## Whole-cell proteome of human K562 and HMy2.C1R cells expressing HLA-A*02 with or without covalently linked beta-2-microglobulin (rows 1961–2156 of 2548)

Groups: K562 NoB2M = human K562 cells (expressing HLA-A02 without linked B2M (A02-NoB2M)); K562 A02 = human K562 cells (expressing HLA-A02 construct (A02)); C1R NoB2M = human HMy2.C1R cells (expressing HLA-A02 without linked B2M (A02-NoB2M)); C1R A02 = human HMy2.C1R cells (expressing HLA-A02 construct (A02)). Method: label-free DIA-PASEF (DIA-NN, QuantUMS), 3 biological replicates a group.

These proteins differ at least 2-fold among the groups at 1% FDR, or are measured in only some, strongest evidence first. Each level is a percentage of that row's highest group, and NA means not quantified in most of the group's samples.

SLC19A2	K562 NoB2M = 100, K562 A02 = 78, C1R NoB2M = 36, C1R A02 = 52
CYTH2	K562 NoB2M = 50, K562 A02 = 43, C1R NoB2M = 100, C1R A02 = 97
PRKAR1A	K562 NoB2M = 49, K562 A02 = 54, C1R NoB2M = 100, C1R A02 = 84
TCF3	K562 NoB2M = 75, K562 A02 = 48, C1R NoB2M = 85, C1R A02 = 100
CENPM	K562 NoB2M = 48, K562 A02 = 41, C1R NoB2M = 73, C1R A02 = 100
PSPH	K562 NoB2M = 70, K562 A02 = 100, C1R NoB2M = 67, C1R A02 = 46
ABCD1	K562 NoB2M = 43, K562 A02 = 60, C1R NoB2M = 100, C1R A02 = 85
TRAPPC6A	K562 NoB2M = 44, K562 A02 = 56, C1R NoB2M = 100, C1R A02 = 83
RNF216	K562 NoB2M = 39, K562 A02 = 53, C1R NoB2M = 89, C1R A02 = 100
ARPC1B	K562 NoB2M = 50, K562 A02 = 59, C1R NoB2M = 100, C1R A02 = 98
GEMIN2	K562 NoB2M = 97, K562 A02 = 100, C1R NoB2M = 48, C1R A02 = 53
PROSER1	K562 NoB2M = 50, K562 A02 = 45, C1R NoB2M = 100, C1R A02 = 97
MRNIP	K562 NoB2M = 50, K562 A02 = 46, C1R NoB2M = 89, C1R A02 = 100
TRAPPC6B	K562 NoB2M = 77, K562 A02 = 100, C1R NoB2M = 46, C1R A02 = 42
DENND1A	K562 NoB2M = 47, K562 A02 = 50, C1R NoB2M = 100, C1R A02 = 74
KIF13A	K562 NoB2M = 100, K562 A02 = 93, C1R NoB2M = NA, C1R A02 = 31
MAP1A	K562 NoB2M = 100, K562 A02 = 49, C1R NoB2M = NA, C1R A02 = NA
CCDC61	K562 NoB2M = 46, K562 A02 = 49, C1R NoB2M = 59, C1R A02 = 100
EME1	K562 NoB2M = 82, K562 A02 = 100, C1R NoB2M = 43, C1R A02 = 47
KIAA1586	K562 NoB2M = 100, K562 A02 = 96, C1R NoB2M = 36, C1R A02 = 49
CYB561A3	K562 NoB2M = 100, K562 A02 = 77, C1R NoB2M = 44, C1R A02 = 31
TMEM160	K562 NoB2M = 66, K562 A02 = 47, C1R NoB2M = 100, C1R A02 = 99
ALOX5	K562 NoB2M = 43, K562 A02 = 100, C1R NoB2M = 53, C1R A02 = 46
FAM118B	K562 NoB2M = 60, K562 A02 = 48, C1R NoB2M = 85, C1R A02 = 100
EIF2AK1	K562 NoB2M = 87, K562 A02 = 100, C1R NoB2M = 46, C1R A02 = 47
CCDC127	K562 NoB2M = 78, K562 A02 = 100, C1R NoB2M = 55, C1R A02 = 44
FKBP2	K562 NoB2M = 100, K562 A02 = 76, C1R NoB2M = 62, C1R A02 = 48
ADIPOR1	K562 NoB2M = 100, K562 A02 = 72, C1R NoB2M = 44, C1R A02 = 50
RNF168	K562 NoB2M = 49, K562 A02 = 58, C1R NoB2M = 100, C1R A02 = 94
UBE2C	K562 NoB2M = NA, K562 A02 = NA, C1R NoB2M = 51, C1R A02 = 100
NEIL2	K562 NoB2M = 55, K562 A02 = 48, C1R NoB2M = 84, C1R A02 = 100
MMACHC	K562 NoB2M = 66, K562 A02 = 46, C1R NoB2M = 86, C1R A02 = 100
MMADHC	K562 NoB2M = 100, K562 A02 = 61, C1R NoB2M = NA, C1R A02 = 41
COMMD4	K562 NoB2M = 48, K562 A02 = 46, C1R NoB2M = 79, C1R A02 = 100
TM9SF3	K562 NoB2M = 49, K562 A02 = 49, C1R NoB2M = 100, C1R A02 = 77
MRTFA	K562 NoB2M = 61, K562 A02 = 46, C1R NoB2M = 79, C1R A02 = 100
PTDSS2	K562 NoB2M = 100, K562 A02 = 99, C1R NoB2M = 53, C1R A02 = 46
JMY	K562 NoB2M = 44, K562 A02 = 50, C1R NoB2M = 100, C1R A02 = 81
GID8	K562 NoB2M = 99, K562 A02 = 100, C1R NoB2M = 45, C1R A02 = 45
CISD3	K562 NoB2M = 44, K562 A02 = 47, C1R NoB2M = 100, C1R A02 = 74
GRAMD4	K562 NoB2M = 63, K562 A02 = 45, C1R NoB2M = 85, C1R A02 = 100
PTPRA	K562 NoB2M = 81, K562 A02 = 100, C1R NoB2M = 53, C1R A02 = 49
SPTB	K562 NoB2M = 100, K562 A02 = 44, C1R NoB2M = NA, C1R A02 = NA
TMEM59	K562 NoB2M = 100, K562 A02 = 46, C1R NoB2M = 60, C1R A02 = 57
DOCK9	K562 NoB2M = 96, K562 A02 = 100, C1R NoB2M = 59, C1R A02 = 40
COL15A1	K562 NoB2M = 40, K562 A02 = 100, C1R NoB2M = NA, C1R A02 = NA
PHRF1	K562 NoB2M = 88, K562 A02 = 100, C1R NoB2M = 49, C1R A02 = 46
KATNA1	K562 NoB2M = 100, K562 A02 = 86, C1R NoB2M = 45, C1R A02 = 52
RPGR	K562 NoB2M = 43, K562 A02 = 42, C1R NoB2M = 100, C1R A02 = 95
GTDC1	K562 NoB2M = NA, K562 A02 = 30, C1R NoB2M = 78, C1R A02 = 100
TAFAZZIN	K562 NoB2M = 91, K562 A02 = 100, C1R NoB2M = 65, C1R A02 = 41
PTGR2	K562 NoB2M = 67, K562 A02 = 100, C1R NoB2M = 48, C1R A02 = 43
TCIRG1	K562 NoB2M = 74, K562 A02 = 100, C1R NoB2M = 53, C1R A02 = 44
UBIAD1	K562 NoB2M = 58, K562 A02 = 42, C1R NoB2M = 100, C1R A02 = 86
ZMYND11	K562 NoB2M = 79, K562 A02 = 100, C1R NoB2M = NA, C1R A02 = 24
FHIP2B	K562 NoB2M = 100, K562 A02 = 74, C1R NoB2M = 31, C1R A02 = 37
ALG5	K562 NoB2M = 46, K562 A02 = 50, C1R NoB2M = 100, C1R A02 = 88
ARL5A	K562 NoB2M = 71, K562 A02 = 100, C1R NoB2M = 37, C1R A02 = 35
POSTN	K562 NoB2M = 48, K562 A02 = 47, C1R NoB2M = 84, C1R A02 = 100
WDR54	K562 NoB2M = 30, K562 A02 = 31, C1R NoB2M = 57, C1R A02 = 100
TAX1BP3	K562 NoB2M = 95, K562 A02 = 100, C1R NoB2M = 46, C1R A02 = 48
SLC6A8	K562 NoB2M = 58, K562 A02 = 100, C1R NoB2M = NA, C1R A02 = 40
TBC1D20	K562 NoB2M = 100, K562 A02 = 98, C1R NoB2M = 53, C1R A02 = 48
RAB27A	K562 NoB2M = 100, K562 A02 = 86, C1R NoB2M = 67, C1R A02 = 46
ACTR1B	K562 NoB2M = 55, K562 A02 = 100, C1R NoB2M = 92, C1R A02 = 43
PRUNE1	K562 NoB2M = 100, K562 A02 = 100, C1R NoB2M = 55, C1R A02 = 49
CDCA3	K562 NoB2M = 100, K562 A02 = 91, C1R NoB2M = 47, C1R A02 = 81
ARMC1	K562 NoB2M = 89, K562 A02 = 100, C1R NoB2M = 51, C1R A02 = 42
ZFP64	K562 NoB2M = 52, K562 A02 = 43, C1R NoB2M = 100, C1R A02 = 100
ZKSCAN1	K562 NoB2M = 83, K562 A02 = 100, C1R NoB2M = 56, C1R A02 = 49
ALG3	K562 NoB2M = 61, K562 A02 = 46, C1R NoB2M = 100, C1R A02 = 93
RRAS	K562 NoB2M = 44, K562 A02 = 65, C1R NoB2M = 100, C1R A02 = 56
RANBP1	K562 NoB2M = 96, K562 A02 = 100, C1R NoB2M = 46, C1R A02 = 44
PKLR	K562 NoB2M = 100, K562 A02 = 51, C1R NoB2M = NA, C1R A02 = NA
GCSAM	K562 NoB2M = NA, K562 A02 = NA, C1R NoB2M = 100, C1R A02 = 46
MAPKAPK3	K562 NoB2M = 100, K562 A02 = 97, C1R NoB2M = 56, C1R A02 = 44
CTBS	K562 NoB2M = 44, K562 A02 = 61, C1R NoB2M = 100, C1R A02 = 61
SLC35E1	K562 NoB2M = 60, K562 A02 = 43, C1R NoB2M = 100, C1R A02 = 88
CTC1	K562 NoB2M = 45, K562 A02 = 45, C1R NoB2M = 97, C1R A02 = 100
PYGL	K562 NoB2M = 46, K562 A02 = 100, C1R NoB2M = NA, C1R A02 = NA
EDRF1	K562 NoB2M = 100, K562 A02 = 68, C1R NoB2M = 41, C1R A02 = 56
HECTD1	K562 NoB2M = 74, K562 A02 = 48, C1R NoB2M = 91, C1R A02 = 100
EVI5	K562 NoB2M = 100, K562 A02 = 98, C1R NoB2M = 43, C1R A02 = 39
TCHP	K562 NoB2M = 47, K562 A02 = 54, C1R NoB2M = 92, C1R A02 = 100
TSR3	K562 NoB2M = 100, K562 A02 = 47, C1R NoB2M = 50, C1R A02 = 56
SRSF2	K562 NoB2M = 55, K562 A02 = 100, C1R NoB2M = 25, C1R A02 = 39
ABCC10	K562 NoB2M = 100, K562 A02 = 96, C1R NoB2M = NA, C1R A02 = 33
CALB1	K562 NoB2M = 43, K562 A02 = 100, C1R NoB2M = NA, C1R A02 = NA
DGAT1	K562 NoB2M = 92, K562 A02 = 100, C1R NoB2M = 57, C1R A02 = 45
TMLHE	K562 NoB2M = 65, K562 A02 = 100, C1R NoB2M = 56, C1R A02 = 47
FUNDC1	K562 NoB2M = 97, K562 A02 = 100, C1R NoB2M = 45, C1R A02 = 54
HEBP2	K562 NoB2M = 100, K562 A02 = 96, C1R NoB2M = 49, C1R A02 = 45
SLC39A11	K562 NoB2M = 45, K562 A02 = 46, C1R NoB2M = 100, C1R A02 = 80
DHRS13	K562 NoB2M = 100, K562 A02 = 67, C1R NoB2M = 47, C1R A02 = 42
DYM	K562 NoB2M = 52, K562 A02 = 44, C1R NoB2M = 95, C1R A02 = 100
TP53RK	K562 NoB2M = 95, K562 A02 = 100, C1R NoB2M = 50, C1R A02 = 50
NCS1	K562 NoB2M = 84, K562 A02 = 100, C1R NoB2M = 67, C1R A02 = 48
FNBP1L	K562 NoB2M = 90, K562 A02 = 100, C1R NoB2M = 56, C1R A02 = 44
NIP7	K562 NoB2M = 48, K562 A02 = 47, C1R NoB2M = 100, C1R A02 = 94
TFAM	K562 NoB2M = 80, K562 A02 = 100, C1R NoB2M = 50, C1R A02 = 47
CRELD2	K562 NoB2M = 45, K562 A02 = 41, C1R NoB2M = 100, C1R A02 = 67
SMAP	K562 NoB2M = 91, K562 A02 = 100, C1R NoB2M = 49, C1R A02 = 49
GEN1	K562 NoB2M = 100, K562 A02 = 68, C1R NoB2M = 42, C1R A02 = 58
SVIP	K562 NoB2M = 89, K562 A02 = 100, C1R NoB2M = 35, C1R A02 = 46
SNX16	K562 NoB2M = 97, K562 A02 = 100, C1R NoB2M = 36, C1R A02 = NA
CPPED1	K562 NoB2M = 60, K562 A02 = 100, C1R NoB2M = 72, C1R A02 = 48
ATG4B	K562 NoB2M = 55, K562 A02 = 48, C1R NoB2M = 100, C1R A02 = 86
FBH1	K562 NoB2M = 51, K562 A02 = 41, C1R NoB2M = 78, C1R A02 = 100
HEMGN	K562 NoB2M = 100, K562 A02 = 47, C1R NoB2M = NA, C1R A02 = NA
L3MBTL3	K562 NoB2M = 50, K562 A02 = 49, C1R NoB2M = 86, C1R A02 = 100
CKS2	K562 NoB2M = 92, K562 A02 = 69, C1R NoB2M = 43, C1R A02 = 100
MANF	K562 NoB2M = 100, K562 A02 = 70, C1R NoB2M = 57, C1R A02 = 48
DGUOK	K562 NoB2M = 49, K562 A02 = 58, C1R NoB2M = 100, C1R A02 = 80
MYDGF	K562 NoB2M = 88, K562 A02 = 100, C1R NoB2M = 59, C1R A02 = 44
ZFPM1	K562 NoB2M = 100, K562 A02 = 74, C1R NoB2M = 41, C1R A02 = NA
LIN7C	K562 NoB2M = 99, K562 A02 = 100, C1R NoB2M = 45, C1R A02 = 50
FHIP1B	K562 NoB2M = 89, K562 A02 = 100, C1R NoB2M = 41, C1R A02 = 39
CCRL2	K562 NoB2M = NA, K562 A02 = 100, C1R NoB2M = 36, C1R A02 = NA
MRFAP1	K562 NoB2M = 62, K562 A02 = 47, C1R NoB2M = 80, C1R A02 = 100
MPV17L2	K562 NoB2M = 92, K562 A02 = 43, C1R NoB2M = 59, C1R A02 = 100
RFX3	K562 NoB2M = NA, K562 A02 = 50, C1R NoB2M = 100, C1R A02 = 90
BLOC1S6	K562 NoB2M = 88, K562 A02 = 100, C1R NoB2M = 58, C1R A02 = 50
CHKB	K562 NoB2M = 42, K562 A02 = 64, C1R NoB2M = 100, C1R A02 = 67
MSRB2	K562 NoB2M = 64, K562 A02 = 49, C1R NoB2M = 100, C1R A02 = 83
PET117	K562 NoB2M = 43, K562 A02 = 40, C1R NoB2M = 100, C1R A02 = 79
ENY2	K562 NoB2M = 100, K562 A02 = 67, C1R NoB2M = 47, C1R A02 = 54
FANCL	K562 NoB2M = 85, K562 A02 = 100, C1R NoB2M = 44, C1R A02 = 55
TOR2A	K562 NoB2M = 96, K562 A02 = 100, C1R NoB2M = 59, C1R A02 = 48
MTFR2	K562 NoB2M = 100, K562 A02 = 73, C1R NoB2M = 42, C1R A02 = 50
PAGE2B/PAGE2	K562 NoB2M = 52, K562 A02 = 100, C1R NoB2M = NA, C1R A02 = NA
BRCA2	K562 NoB2M = 58, K562 A02 = 37, C1R NoB2M = 41, C1R A02 = 100
ATP6V1E1	K562 NoB2M = 100, K562 A02 = 96, C1R NoB2M = 52, C1R A02 = 48
MTRF1L	K562 NoB2M = 81, K562 A02 = 100, C1R NoB2M = 48, C1R A02 = 43
GALNT10	K562 NoB2M = 31, K562 A02 = 34, C1R NoB2M = 100, C1R A02 = 67
C9orf72	K562 NoB2M = 55, K562 A02 = 49, C1R NoB2M = 100, C1R A02 = 83
PKM	K562 NoB2M = 50, K562 A02 = 73, C1R NoB2M = 99, C1R A02 = 100
METTL17	K562 NoB2M = 71, K562 A02 = 100, C1R NoB2M = 48, C1R A02 = 51
TXNDC9	K562 NoB2M = 100, K562 A02 = 84, C1R NoB2M = 36, C1R A02 = 74
TRAF3	K562 NoB2M = 47, K562 A02 = 47, C1R NoB2M = 100, C1R A02 = 93
IL18R1	K562 NoB2M = 44, K562 A02 = 47, C1R NoB2M = 100, C1R A02 = 52
WHR1	K562 NoB2M = 100, K562 A02 = 58, C1R NoB2M = 43, C1R A02 = 41
FAIM	K562 NoB2M = 46, K562 A02 = 42, C1R NoB2M = 91, C1R A02 = 100
UNK	K562 NoB2M = 55, K562 A02 = 48, C1R NoB2M = 100, C1R A02 = 78
PCGF1	K562 NoB2M = 100, K562 A02 = 78, C1R NoB2M = 50, C1R A02 = 50
HERPUD1	K562 NoB2M = 53, K562 A02 = 40, C1R NoB2M = 100, C1R A02 = 74
ZFAND5	K562 NoB2M = 44, K562 A02 = 31, C1R NoB2M = 64, C1R A02 = 100
SEMA4B	K562 NoB2M = 74, K562 A02 = 100, C1R NoB2M = 43, C1R A02 = 43
DXO	K562 NoB2M = 88, K562 A02 = 100, C1R NoB2M = 51, C1R A02 = 50
SLC11A2	K562 NoB2M = 99, K562 A02 = 100, C1R NoB2M = 55, C1R A02 = 43
HCFC2	K562 NoB2M = 48, K562 A02 = 53, C1R NoB2M = 91, C1R A02 = 100
CASP9	K562 NoB2M = 100, K562 A02 = 79, C1R NoB2M = 54, C1R A02 = 47
NOL4	K562 NoB2M = 100, K562 A02 = 74, C1R NoB2M = NA, C1R A02 = 34
C11orf68	K562 NoB2M = 62, K562 A02 = 100, C1R NoB2M = 49, C1R A02 = 47
RANBP6	K562 NoB2M = 100, K562 A02 = 70, C1R NoB2M = 43, C1R A02 = 57
SLX4	K562 NoB2M = 53, K562 A02 = 49, C1R NoB2M = 92, C1R A02 = 100
SPATA33	K562 NoB2M = 41, K562 A02 = 35, C1R NoB2M = 52, C1R A02 = 100
ACTR2	K562 NoB2M = 48, K562 A02 = 64, C1R NoB2M = 100, C1R A02 = 92
ZMIZ2	K562 NoB2M = 63, K562 A02 = 38, C1R NoB2M = 87, C1R A02 = 100
SCNM1	K562 NoB2M = 55, K562 A02 = 48, C1R NoB2M = 90, C1R A02 = 100
NFIL3	K562 NoB2M = 100, K562 A02 = 97, C1R NoB2M = 49, C1R A02 = 46
PHC1	K562 NoB2M = 49, K562 A02 = 55, C1R NoB2M = 100, C1R A02 = 93
GGACT	K562 NoB2M = 46, K562 A02 = 59, C1R NoB2M = 100, C1R A02 = 62
METTL25	K562 NoB2M = NA, K562 A02 = 39, C1R NoB2M = 73, C1R A02 = 100
FAM241A	K562 NoB2M = 70, K562 A02 = 49, C1R NoB2M = 70, C1R A02 = 100
HLA-DOB	K562 NoB2M = NA, K562 A02 = NA, C1R NoB2M = 100, C1R A02 = 38
ZNF780A	K562 NoB2M = 45, K562 A02 = 39, C1R NoB2M = 100, C1R A02 = 88
STXBP4	K562 NoB2M = 100, K562 A02 = 67, C1R NoB2M = 47, C1R A02 = 66
RAB11FIP4	K562 NoB2M = 39, K562 A02 = 56, C1R NoB2M = 100, C1R A02 = 69
NDFIP2	K562 NoB2M = 100, K562 A02 = 42, C1R NoB2M = 37, C1R A02 = 42
MX2	K562 NoB2M = NA, K562 A02 = NA, C1R NoB2M = 100, C1R A02 = 54
NAIF1	K562 NoB2M = 42, K562 A02 = 51, C1R NoB2M = 100, C1R A02 = 83
GIMAP5	K562 NoB2M = NA, K562 A02 = NA, C1R NoB2M = 100, C1R A02 = 42
NPC2	K562 NoB2M = 92, K562 A02 = 100, C1R NoB2M = 43, C1R A02 = 47
ZBTB33	K562 NoB2M = 100, K562 A02 = 87, C1R NoB2M = 49, C1R A02 = 63
EXTL3	K562 NoB2M = 100, K562 A02 = 71, C1R NoB2M = 50, C1R A02 = 42
CDC37L1	K562 NoB2M = 55, K562 A02 = 50, C1R NoB2M = 100, C1R A02 = 89
ANXA3	K562 NoB2M = 49, K562 A02 = 100, C1R NoB2M = NA, C1R A02 = NA
MOB2	K562 NoB2M = 82, K562 A02 = 100, C1R NoB2M = 49, C1R A02 = 44
GTF2H3	K562 NoB2M = 100, K562 A02 = 91, C1R NoB2M = 47, C1R A02 = 58
FLVCR1	K562 NoB2M = 63, K562 A02 = 48, C1R NoB2M = 76, C1R A02 = 100
EXOC6B	K562 NoB2M = 48, K562 A02 = 68, C1R NoB2M = 100, C1R A02 = 72
PIGN	K562 NoB2M = 42, K562 A02 = 47, C1R NoB2M = 100, C1R A02 = 69
CXCR3	K562 NoB2M = NA, K562 A02 = NA, C1R NoB2M = 35, C1R A02 = 100
ZBTB7A	K562 NoB2M = 47, K562 A02 = 45, C1R NoB2M = 100, C1R A02 = 87
ISCA2	K562 NoB2M = 100, K562 A02 = 96, C1R NoB2M = 46, C1R A02 = 52
RNF166	K562 NoB2M = 56, K562 A02 = 39, C1R NoB2M = 83, C1R A02 = 100
GPRC5C	K562 NoB2M = 48, K562 A02 = 100, C1R NoB2M = NA, C1R A02 = NA
SLC39A6	K562 NoB2M = 47, K562 A02 = 40, C1R NoB2M = 92, C1R A02 = 100
ADNP2	K562 NoB2M = 50, K562 A02 = 46, C1R NoB2M = 82, C1R A02 = 100
EEF1AKMT1	K562 NoB2M = 56, K562 A02 = 45, C1R NoB2M = 100, C1R A02 = 92
TNFRSF1B	K562 NoB2M = 68, K562 A02 = 40, C1R NoB2M = 65, C1R A02 = 100
SH3BGRL2	K562 NoB2M = 100, K562 A02 = 62, C1R NoB2M = NA, C1R A02 = NA
CDK11A	K562 NoB2M = 57, K562 A02 = 100, C1R NoB2M = 26, C1R A02 = 33
SETD1B	K562 NoB2M = 100, K562 A02 = 94, C1R NoB2M = 47, C1R A02 = 55
ERF	K562 NoB2M = 85, K562 A02 = 100, C1R NoB2M = 49, C1R A02 = 56
SMTN	K562 NoB2M = 100, K562 A02 = 82, C1R NoB2M = 48, C1R A02 = 70